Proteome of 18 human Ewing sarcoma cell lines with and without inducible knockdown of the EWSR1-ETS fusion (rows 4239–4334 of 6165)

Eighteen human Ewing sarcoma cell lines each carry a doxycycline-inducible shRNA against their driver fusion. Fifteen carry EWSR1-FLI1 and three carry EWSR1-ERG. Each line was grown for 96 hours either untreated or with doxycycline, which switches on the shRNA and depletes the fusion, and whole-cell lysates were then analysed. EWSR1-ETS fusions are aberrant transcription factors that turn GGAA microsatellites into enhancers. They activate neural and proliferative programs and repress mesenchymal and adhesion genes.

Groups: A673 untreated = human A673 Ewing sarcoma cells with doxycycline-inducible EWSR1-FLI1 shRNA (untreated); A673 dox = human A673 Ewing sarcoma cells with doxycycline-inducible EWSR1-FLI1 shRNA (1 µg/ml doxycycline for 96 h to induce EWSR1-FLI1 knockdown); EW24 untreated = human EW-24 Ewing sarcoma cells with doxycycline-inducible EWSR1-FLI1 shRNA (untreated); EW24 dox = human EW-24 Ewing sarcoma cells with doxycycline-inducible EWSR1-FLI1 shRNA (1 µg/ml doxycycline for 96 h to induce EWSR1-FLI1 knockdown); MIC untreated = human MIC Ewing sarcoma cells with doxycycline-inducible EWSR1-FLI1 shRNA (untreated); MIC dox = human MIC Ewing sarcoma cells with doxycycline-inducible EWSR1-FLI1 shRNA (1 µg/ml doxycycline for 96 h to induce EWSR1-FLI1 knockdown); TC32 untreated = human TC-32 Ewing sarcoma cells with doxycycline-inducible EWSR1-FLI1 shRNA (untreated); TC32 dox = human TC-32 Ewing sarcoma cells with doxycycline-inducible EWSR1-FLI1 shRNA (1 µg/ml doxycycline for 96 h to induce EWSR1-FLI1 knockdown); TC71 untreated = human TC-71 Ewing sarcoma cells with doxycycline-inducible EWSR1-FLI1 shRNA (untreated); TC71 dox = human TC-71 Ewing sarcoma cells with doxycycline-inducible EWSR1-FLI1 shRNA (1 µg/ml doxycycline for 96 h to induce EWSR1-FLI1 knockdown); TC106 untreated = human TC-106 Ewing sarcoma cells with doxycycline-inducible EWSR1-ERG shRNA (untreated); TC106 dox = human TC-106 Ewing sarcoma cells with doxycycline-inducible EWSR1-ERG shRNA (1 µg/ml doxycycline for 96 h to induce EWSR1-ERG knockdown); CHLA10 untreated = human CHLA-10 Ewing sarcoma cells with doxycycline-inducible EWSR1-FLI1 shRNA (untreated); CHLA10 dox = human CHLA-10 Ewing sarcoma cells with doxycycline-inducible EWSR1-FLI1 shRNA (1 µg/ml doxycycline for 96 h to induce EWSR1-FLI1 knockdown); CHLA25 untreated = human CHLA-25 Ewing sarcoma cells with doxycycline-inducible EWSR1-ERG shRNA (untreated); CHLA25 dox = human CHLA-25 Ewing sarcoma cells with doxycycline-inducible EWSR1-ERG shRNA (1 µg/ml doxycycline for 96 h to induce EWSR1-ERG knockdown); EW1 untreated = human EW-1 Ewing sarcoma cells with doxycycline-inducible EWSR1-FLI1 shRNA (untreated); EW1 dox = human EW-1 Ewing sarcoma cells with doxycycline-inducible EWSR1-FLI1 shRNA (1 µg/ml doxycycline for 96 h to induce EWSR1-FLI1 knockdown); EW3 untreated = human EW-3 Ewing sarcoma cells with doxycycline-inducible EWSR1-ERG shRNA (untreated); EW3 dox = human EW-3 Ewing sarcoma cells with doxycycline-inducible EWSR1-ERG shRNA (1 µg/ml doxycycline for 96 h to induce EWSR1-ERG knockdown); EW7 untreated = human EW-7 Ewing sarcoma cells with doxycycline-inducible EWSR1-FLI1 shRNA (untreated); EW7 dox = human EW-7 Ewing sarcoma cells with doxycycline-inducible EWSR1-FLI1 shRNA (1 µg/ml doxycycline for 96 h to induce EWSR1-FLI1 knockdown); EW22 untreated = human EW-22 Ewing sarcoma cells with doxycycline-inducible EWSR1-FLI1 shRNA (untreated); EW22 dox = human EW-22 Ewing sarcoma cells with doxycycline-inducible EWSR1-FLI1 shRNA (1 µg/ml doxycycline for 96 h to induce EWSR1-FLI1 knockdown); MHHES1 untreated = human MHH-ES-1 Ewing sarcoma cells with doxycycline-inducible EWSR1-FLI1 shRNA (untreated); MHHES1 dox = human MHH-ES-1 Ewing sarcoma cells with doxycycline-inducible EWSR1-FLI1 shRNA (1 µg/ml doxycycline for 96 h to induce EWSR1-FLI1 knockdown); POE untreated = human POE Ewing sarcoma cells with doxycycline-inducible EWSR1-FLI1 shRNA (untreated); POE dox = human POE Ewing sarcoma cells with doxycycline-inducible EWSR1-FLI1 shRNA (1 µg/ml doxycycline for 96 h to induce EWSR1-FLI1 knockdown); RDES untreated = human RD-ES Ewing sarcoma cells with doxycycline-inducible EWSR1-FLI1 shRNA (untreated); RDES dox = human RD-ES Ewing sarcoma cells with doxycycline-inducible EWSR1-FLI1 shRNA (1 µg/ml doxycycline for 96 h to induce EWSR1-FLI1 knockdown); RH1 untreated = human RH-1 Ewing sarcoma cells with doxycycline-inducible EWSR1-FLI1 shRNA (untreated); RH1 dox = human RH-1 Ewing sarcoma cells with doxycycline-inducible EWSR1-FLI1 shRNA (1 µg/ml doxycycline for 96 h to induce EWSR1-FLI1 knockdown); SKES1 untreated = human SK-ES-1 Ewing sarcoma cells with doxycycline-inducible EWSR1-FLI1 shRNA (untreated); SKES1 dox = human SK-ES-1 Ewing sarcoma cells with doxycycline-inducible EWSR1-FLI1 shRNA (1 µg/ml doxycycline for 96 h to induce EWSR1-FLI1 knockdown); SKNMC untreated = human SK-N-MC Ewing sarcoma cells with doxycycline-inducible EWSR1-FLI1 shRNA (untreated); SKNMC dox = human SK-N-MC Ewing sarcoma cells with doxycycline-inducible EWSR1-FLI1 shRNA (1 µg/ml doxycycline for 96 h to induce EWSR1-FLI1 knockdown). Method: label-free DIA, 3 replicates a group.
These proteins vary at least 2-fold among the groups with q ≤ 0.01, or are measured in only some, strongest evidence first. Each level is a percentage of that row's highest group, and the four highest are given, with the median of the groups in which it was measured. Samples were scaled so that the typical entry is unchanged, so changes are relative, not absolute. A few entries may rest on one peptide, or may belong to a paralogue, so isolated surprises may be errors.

symbol	protein_name	levels
YRDC	Threonylcarbamoyl-AMP synthase	SKES1 untreated (100), SKES1 dox (98), EW22 dox (90), CHLA25 dox (88), median of 36 (64)
LSM12	Protein LSM12	TC32 untreated (100), TC32 dox (93), EW24 dox (75), CHLA25 dox (68), median of 36 (44)
RPL36A	Large ribosomal subunit protein eL42	RH1 untreated (100), POE untreated (99), RH1 dox (86), TC71 dox (82), median of 36 (46)
CIT	Citron Rho-interacting kinase	RH1 untreated (100), MHHES1 dox (90), RH1 dox (88), POE untreated (66), median of 26 (35)
DIAPH3	Protein diaphanous homolog 3	TC71 untreated (100), TC71 dox (60), EW1 untreated (56), SKNMC dox (52), median of 10 (39)
MYH11	Myosin-11	CHLA25 dox (100), EW7 dox (99), EW22 dox (94), TC32 dox (91), median of 26 (52)
CC2D1B	Coiled-coil and C2 domain-containing protein 1B	TC32 untreated (100), SKNMC untreated (98), TC71 untreated (87), TC32 dox (84), median of 32 (43)
EIF4A1	Eukaryotic initiation factor 4A-I	A673 untreated (100), RDES untreated (99), POE untreated (93), TC71 untreated (88), median of 36 (66)
FEN1	Flap endonuclease 1	A673 untreated (100), TC71 untreated (93), EW7 untreated (90), CHLA25 untreated (81), median of 36 (57)
KLC1	Kinesin light chain 1	MIC dox (100), MIC untreated (97), A673 untreated (92), EW7 untreated (92), median of 36 (69)
RECQL5	ATP-dependent DNA helicase Q5	MHHES1 untreated (100), MHHES1 dox (73), SKNMC untreated (72), SKNMC dox (66), median of 22 (51)
CFL1	Cofilin-1	A673 dox (100), CHLA25 dox (87), SKNMC dox (82), CHLA25 untreated (79), median of 36 (56)
MICOS13	MICOS complex subunit MIC13	CHLA10 untreated (100), SKNMC untreated (96), SKNMC dox (94), RH1 dox (88), median of 36 (63)
EVC	EvC complex member EVC	A673 untreated (100), TC32 untreated (84), TC32 dox (77), EW3 untreated (68), median of 22 (41)
UHRF1	E3 ubiquitin-protein ligase UHRF1	RDES untreated (100), RDES dox (94), EW24 dox (92), MIC untreated (87), median of 36 (64)
TOPBP1	DNA topoisomerase 2-binding protein 1	RDES untreated (100), TC32 untreated (99), EW22 untreated (98), TC32 dox (94), median of 30 (77)
UTP6	U3 small nucleolar RNA-associated protein 6 homolog	TC71 untreated (100), RH1 untreated (96), RH1 dox (91), EW7 dox (85), median of 36 (56)
PTP4A2	Protein tyrosine phosphatase type IVA 2	EW7 untreated (100), EW7 dox (97), EW22 dox (61), EW22 untreated (61), median of 36 (28)
PRPF4	U4/U6 small nuclear ribonucleoprotein Prp4	CHLA10 dox (100), SKES1 dox (99), SKES1 untreated (92), CHLA10 untreated (91), median of 36 (68)
AZGP1	Zinc-alpha-2-glycoprotein	EW24 untreated (100), EW24 dox (76), MIC dox (72), CHLA10 dox (64), median of 14 (20)
DOLK	Dolichol kinase	SKES1 dox (100), SKES1 untreated (86), POE dox (65), POE untreated (64), median of 22 (27)
DICER1	Endoribonuclease Dicer	TC71 dox (100), SKES1 dox (97), MIC untreated (88), TC71 untreated (80), median of 36 (60)
OGFOD1	Prolyl 3-hydroxylase OGFOD1	RDES untreated (100), SKNMC untreated (100), EW22 untreated (95), RH1 untreated (95), median of 34 (68)
NDUFV2	NADH dehydrogenase [ubiquinone] flavoprotein 2, mitochondrial	EW3 untreated (100), EW3 dox (93), TC71 dox (84), EW22 untreated (76), median of 36 (48)
ADAP2	Arf-GAP with dual PH domain-containing protein 2	SKNMC untreated (100), SKNMC dox (96), CHLA25 dox (92), CHLA25 untreated (79), median of 30 (36)
RIOK1	Serine/threonine-protein kinase RIO1	CHLA25 dox (100), MIC dox (98), MIC untreated (97), MHHES1 untreated (96), median of 36 (66)
SNRNP200	U5 small nuclear ribonucleoprotein 200 kDa helicase	RH1 untreated (100), RH1 dox (93), MIC untreated (70), MIC dox (68), median of 36 (55)
ABL1	Tyrosine-protein kinase ABL1	CHLA10 dox (100), POE dox (98), POE untreated (93), EW22 dox (91), median of 28 (53)
HP1BP3	Heterochromatin protein 1-binding protein 3	EW22 dox (100), MHHES1 dox (99), MIC untreated (84), CHLA10 dox (80), median of 36 (49)
CALCOCO1	Calcium-binding and coiled-coil domain-containing protein 1	SKES1 dox (100), SKES1 untreated (100), CHLA25 dox (44), RDES dox (35), median of 20 (17)
TP53BP2	Apoptosis-stimulating of p53 protein 2	POE untreated (100), EW24 untreated (97), EW22 untreated (96), POE dox (96), median of 36 (67)
HEBP2	Heme-binding protein 2	POE untreated (100), EW3 untreated (79), EW3 dox (63), POE dox (59), median of 16 (30)
CHSY1	Chondroitin sulfate synthase 1	EW7 dox (100), RDES dox (96), A673 dox (78), EW7 untreated (74), median of 10 (52)
FAM133B	Protein FAM133B	EW24 dox (100), EW24 untreated (93), SKNMC dox (82), SKNMC untreated (82), median of 26 (54)
VBP1	Prefoldin subunit 3	CHLA25 untreated (100), CHLA25 dox (96), EW7 untreated (90), EW7 dox (88), median of 36 (63)
CSTF2T	Cleavage stimulation factor subunit 2 tau variant	TC32 dox (100), EW24 dox (96), EW3 untreated (93), EW24 untreated (84), median of 24 (55)
HNRNPA3	Heterogeneous nuclear ribonucleoprotein A3	MIC untreated (100), MHHES1 dox (97), EW3 untreated (82), MHHES1 untreated (76), median of 36 (53)
KIF2A	Kinesin-like protein KIF2A	MIC untreated (100), EW1 dox (97), EW1 untreated (96), EW7 untreated (80), median of 36 (59)
UQCRH	Cytochrome b-c1 complex subunit 6, mitochondrial	TC106 dox (100), TC106 untreated (40), EW7 dox (29), A673 dox (25), median of 30 (12)
RPN2	Dolichyl-diphosphooligosaccharide--protein glycosyltransferase subunit 2	A673 dox (100), A673 untreated (75), SKNMC dox (71), EW24 dox (71), median of 36 (53)
PAF1	RNA polymerase II-associated factor 1 homolog	EW3 dox (100), RH1 untreated (100), EW3 untreated (92), EW24 untreated (85), median of 36 (59)
WASHC5	WASH complex subunit 5	EW1 dox (100), EW1 untreated (93), EW3 untreated (93), SKES1 dox (84), median of 36 (60)
JUP	Junction plakoglobin	EW24 dox (100), EW24 untreated (70), CHLA10 dox (66), EW7 dox (61), median of 34 (36)
MRPS5	Small ribosomal subunit protein uS5m	TC71 untreated (100), TC71 dox (97), RH1 dox (85), EW1 dox (80), median of 36 (65)
SYNE1	Nesprin-1	CHLA10 dox (100), CHLA25 dox (55), EW1 untreated (42), SKES1 untreated (39), median of 36 (18)
TBX3	T-box transcription factor TBX3	EW7 dox (100), EW7 untreated (62), POE untreated (10), POE dox (4)
RDH14	Retinol dehydrogenase 14	EW3 untreated (100), MIC dox (95), EW3 dox (93), EW22 dox (84), median of 20 (71)
OCIAD1	OCIA domain-containing protein 1	TC32 dox (100), EW7 dox (98), TC32 untreated (97), EW1 dox (96), median of 36 (70)
SART1	U4/U6.U5 tri-snRNP-associated protein 1	CHLA10 dox (100), EW1 untreated (95), TC71 untreated (93), SKNMC dox (90), median of 36 (59)
PFN1	Profilin-1	EW1 untreated (100), TC32 untreated (86), RDES dox (83), CHLA25 untreated (79), median of 36 (52)
COA3	Cytochrome c oxidase assembly factor 3 homolog, mitochondrial	EW7 dox (100), EW7 untreated (92), TC32 untreated (75), RH1 dox (70), median of 18 (59)
SYNE2	Nesprin-2	EW7 dox (100), CHLA10 untreated (100), CHLA10 dox (99), CHLA25 untreated (93), median of 36 (56)
MAP2K2	Dual specificity mitogen-activated protein kinase kinase 2	POE untreated (100), CHLA10 untreated (88), POE dox (86), CHLA10 dox (83), median of 36 (60)
RPL34	Large ribosomal subunit protein eL34	TC71 untreated (100), TC32 untreated (95), RDES untreated (92), TC32 dox (90), median of 36 (67)
COMMD2	COMM domain-containing protein 2	TC106 dox (100), TC106 untreated (74), CHLA25 untreated (70), CHLA25 dox (60), median of 20 (49)
ARHGEF25	Rho guanine nucleotide exchange factor 25	TC106 untreated (100), TC106 dox (86), CHLA25 dox (79), CHLA25 untreated (74), median of 36 (47)
LBR	Delta(14)-sterol reductase LBR	EW3 untreated (100), EW3 dox (78), TC32 dox (73), MIC untreated (72), median of 36 (51)
TSN	Translin	EW7 dox (100), RH1 dox (100), MHHES1 dox (100), RH1 untreated (99), median of 36 (62)
AGPAT1	1-acyl-sn-glycerol-3-phosphate acyltransferase alpha	CHLA10 dox (100), CHLA10 untreated (96), RH1 untreated (72), RH1 dox (66), median of 34 (45)
MRPS34	Small ribosomal subunit protein mS34	SKES1 dox (100), EW1 dox (95), A673 dox (86), A673 untreated (84), median of 36 (62)
TSEN15	tRNA-splicing endonuclease subunit Sen15	MIC untreated (100), EW3 untreated (97), MIC dox (96), TC71 untreated (91), median of 32 (58)
ABCE1	ATP-binding cassette sub-family E member 1	TC71 untreated (100), A673 untreated (92), EW7 untreated (90), RDES untreated (85), median of 36 (62)
PTPRG	Receptor-type tyrosine-protein phosphatase gamma	SKES1 dox (100), SKES1 untreated (41), A673 untreated (34), A673 dox (31), median of 8 (29)
RASA3	Ras GTPase-activating protein 3	RDES dox (100), A673 dox (77), RDES untreated (42), A673 untreated (36), median of 8 (30)
RPL13A	Large ribosomal subunit protein uL13	TC71 untreated (100), TC32 untreated (98), EW1 untreated (97), EW1 dox (94), median of 36 (70)
ALG12	Dol-P-Man:Man(7)GlcNAc(2)-PP-Dol alpha-1,6-mannosyltransferase	CHLA25 dox (100), CHLA25 untreated (86), SKES1 dox (21), RH1 untreated (20), median of 10 (19)
MAD2L1BP	MAD2L1-binding protein	RH1 dox (100), RH1 untreated (98), EW24 untreated (94), TC71 untreated (86), median of 24 (42)
NEFM	Neurofilament medium polypeptide	CHLA10 untreated (100), A673 dox (92), CHLA25 dox (72), MHHES1 dox (50), median of 14 (14)
P3H2	Prolyl 3-hydroxylase 2	EW22 dox (100), EW22 untreated (93), CHLA25 dox (89), SKNMC untreated (86), median of 36 (55)
LSM3	U6 snRNA-associated Sm-like protein LSm3	TC106 dox (100), TC106 untreated (59), CHLA25 untreated (39), POE dox (36), median of 34 (22)
USO1	General vesicular transport factor p115	MHHES1 dox (100), POE untreated (89), EW24 untreated (88), EW24 dox (87), median of 36 (65)
DSC2	Desmocollin-2	SKES1 untreated (100), SKES1 dox (83), EW24 untreated (77), EW24 dox (60), median of 10 (58)
PGAM4	Probable phosphoglycerate mutase 4	RDES dox (100), CHLA25 untreated (100), EW7 untreated (96), CHLA25 dox (89), median of 36 (64)
FAM167B	Protein FAM167B	RDES untreated (100), CHLA25 untreated (98), EW1 untreated (96), CHLA25 dox (94), median of 36 (65)
KCMF1	E3 ubiquitin-protein ligase KCMF1	RDES dox (100), MHHES1 dox (83), RDES untreated (78), EW7 dox (77), median of 36 (49)
ARFGAP2	ADP-ribosylation factor GTPase-activating protein 2	EW22 dox (100), EW24 dox (81), CHLA10 dox (73), A673 dox (68), median of 36 (35)
BET1	BET1 homolog	RH1 dox (100), RH1 untreated (95), SKNMC dox (90), CHLA10 dox (84), median of 32 (66)
TOMM40	Mitochondrial import receptor subunit TOM40 homolog	TC106 untreated (100), TC106 dox (100), SKNMC untreated (90), EW1 dox (86), median of 36 (56)
SAE1	SUMO-activating enzyme subunit 1	CHLA10 dox (100), CHLA10 untreated (90), MIC untreated (69), TC106 dox (68), median of 36 (53)
TOP1	DNA topoisomerase 1	TC71 dox (100), TC71 untreated (100), EW1 untreated (86), MIC untreated (79), median of 36 (49)
UTP4	U3 small nucleolar RNA-associated protein 4 homolog	EW1 untreated (100), TC71 untreated (93), TC71 dox (78), EW1 dox (75), median of 36 (45)
SLC4A1AP	Kanadaptin	TC71 untreated (100), TC71 dox (92), RDES dox (89), TC32 dox (81), median of 34 (55)
TRIO	Triple functional domain protein	RDES dox (100), EW7 dox (79), EW7 untreated (78), RDES untreated (76), median of 20 (59)
PSMC1	26S proteasome regulatory subunit 4	RDES dox (100), EW1 untreated (82), RDES untreated (82), CHLA25 untreated (81), median of 36 (56)
RPA2	Replication protein A 32 kDa subunit	SKES1 untreated (100), CHLA10 untreated (96), MIC dox (94), RH1 untreated (91), median of 36 (62)
RASGRP4	RAS guanyl-releasing protein 4	SKNMC untreated (100), SKNMC dox (94), CHLA25 dox (92), MHHES1 dox (87), median of 36 (63)
CCT5	T-complex protein 1 subunit epsilon	TC106 dox (100), TC106 untreated (96), TC71 untreated (94), RDES untreated (88), median of 36 (64)
PRKCA	Protein kinase C alpha type	RDES dox (100), CHLA25 untreated (79), TC106 dox (75), EW1 untreated (75), median of 28 (40)
PIK3R1	Phosphatidylinositol 3-kinase regulatory subunit alpha	EW24 dox (100), EW24 untreated (90), SKNMC untreated (43), SKNMC dox (39), median of 6 (39)
RPS20	Small ribosomal subunit protein uS10	TC71 untreated (100), TC32 untreated (92), EW1 untreated (91), SKES1 untreated (91), median of 36 (72)
RUVBL2	RuvB-like 2	TC106 untreated (100), A673 untreated (95), TC106 dox (91), MIC untreated (90), median of 36 (69)
WDFY4	WD repeat- and FYVE domain-containing protein 4	EW7 dox (100), EW7 untreated (95), CHLA25 dox (85), EW1 dox (82), median of 34 (60)
ALDOA	Fructose-bisphosphate aldolase A	CHLA25 dox (100), RDES untreated (98), RDES dox (98), A673 dox (98), median of 36 (73)
GLRX3	Glutaredoxin-3	CHLA25 untreated (100), RH1 untreated (100), RDES untreated (97), TC106 dox (96), median of 36 (56)
LMTK2	Serine/threonine-protein kinase LMTK2	RDES untreated (100), EW1 untreated (86), SKNMC dox (67), EW24 untreated (27), median of 30 (13)
SLBP	Histone RNA hairpin-binding protein	EW7 untreated (100), TC32 untreated (99), TC32 dox (96), RH1 untreated (76), median of 22 (38)